**Polar metabolites and lipids in gastrocnemius muscle of female and male F344 rats over 8 weeks of treadmill endurance training**

Six-month-old Fischer 344 rats of both sexes ran on a treadmill five days a week at roughly 70% of their maximal oxygen uptake. Duration and intensity rose progressively, and rats were sampled after 1, 2, 4 or 8 weeks. Sedentary controls were placed on a stationary treadmill on the same schedule and were collected alongside the 8-week group. Gastrocnemius muscle extracts were profiled by hydrophilic-interaction chromatography with positive-ion mass spectrometry.

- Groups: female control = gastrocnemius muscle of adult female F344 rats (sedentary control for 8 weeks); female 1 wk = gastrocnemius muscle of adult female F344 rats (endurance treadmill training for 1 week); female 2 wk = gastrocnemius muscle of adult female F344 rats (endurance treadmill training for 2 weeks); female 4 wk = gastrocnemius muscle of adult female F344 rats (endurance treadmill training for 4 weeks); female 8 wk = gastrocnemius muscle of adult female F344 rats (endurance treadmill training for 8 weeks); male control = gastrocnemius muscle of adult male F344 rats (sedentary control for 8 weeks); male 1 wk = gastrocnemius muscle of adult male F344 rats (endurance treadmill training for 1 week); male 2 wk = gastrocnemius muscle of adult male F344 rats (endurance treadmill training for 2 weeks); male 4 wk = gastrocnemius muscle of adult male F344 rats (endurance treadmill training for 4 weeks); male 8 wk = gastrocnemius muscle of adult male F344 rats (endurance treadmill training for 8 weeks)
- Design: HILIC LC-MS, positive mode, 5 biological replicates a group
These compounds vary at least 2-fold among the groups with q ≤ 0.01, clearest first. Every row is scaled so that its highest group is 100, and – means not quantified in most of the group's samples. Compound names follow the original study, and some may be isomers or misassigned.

molecule,female control,female 1 wk,female 2 wk,female 4 wk,female 8 wk,male control,male 1 wk,male 2 wk,male 4 wk,male 8 wk
N4-Acetylcytidine,89,89,81,82,100,30,30,29,37,39
Glutathione,53,100,76,33,40,24,37,11,19,15
GABA,68,94,100,28,15,15,16,18,20,10
5-Methylcytosine,97,92,85,91,100,39,42,40,49,56
Biliverdin,23,28,35,19,36,49,46,43,18,100
N-Methylproline,34,100,94,41,33,47,59,64,31,52
5'-Methylthioadenosine,41,49,43,56,41,79,36,45,43,100
1-Methylnicotinamide,44,51,67,74,90,46,47,50,55,100
LPC 22:5,43,31,36,73,39,55,37,45,100,72
Homoarginine,69,79,100,48,59,40,49,44,38,52
Ala-Ala,77,97,85,50,78,46,70,80,100,38
7-Methylguanine,92,100,91,79,84,53,75,72,65,45
4-Guanidinobutanoic acid,78,94,67,60,100,92,61,56,44,89
Acisoga,100,86,88,96,70,68,44,60,62,43
Phenylacetylglycine,71,91,100,84,67,52,39,50,31,47
Imidazolepropionic acid,69,60,43,34,69,96,91,92,100,74
CAR 5:1,93,61,84,60,89,50,48,44,45,100
LPE 18:2,43,51,53,61,73,64,50,54,73,100
LPC 16:1,60,39,30,50,57,48,39,45,57,100
Glycerophosphocholine,47,65,61,77,64,45,56,62,61,100
Hippuric acid,92,80,86,64,100,75,44,59,38,99
Choline,48,72,80,100,72,98,87,80,67,90
CAR DC 3:0;Me,71,68,70,65,58,90,100,82,48,78

Sex separates many of the leading rows more clearly than training does. N4-acetylcytidine and 5-methylcytosine run roughly two- to three-fold higher in females at every time point, while imidazolepropionic acid is higher in males. GABA and glutathione peak in females after one to two weeks of training; because only the 8-week group had concurrently collected controls, earlier time points may also carry differences between collection batches.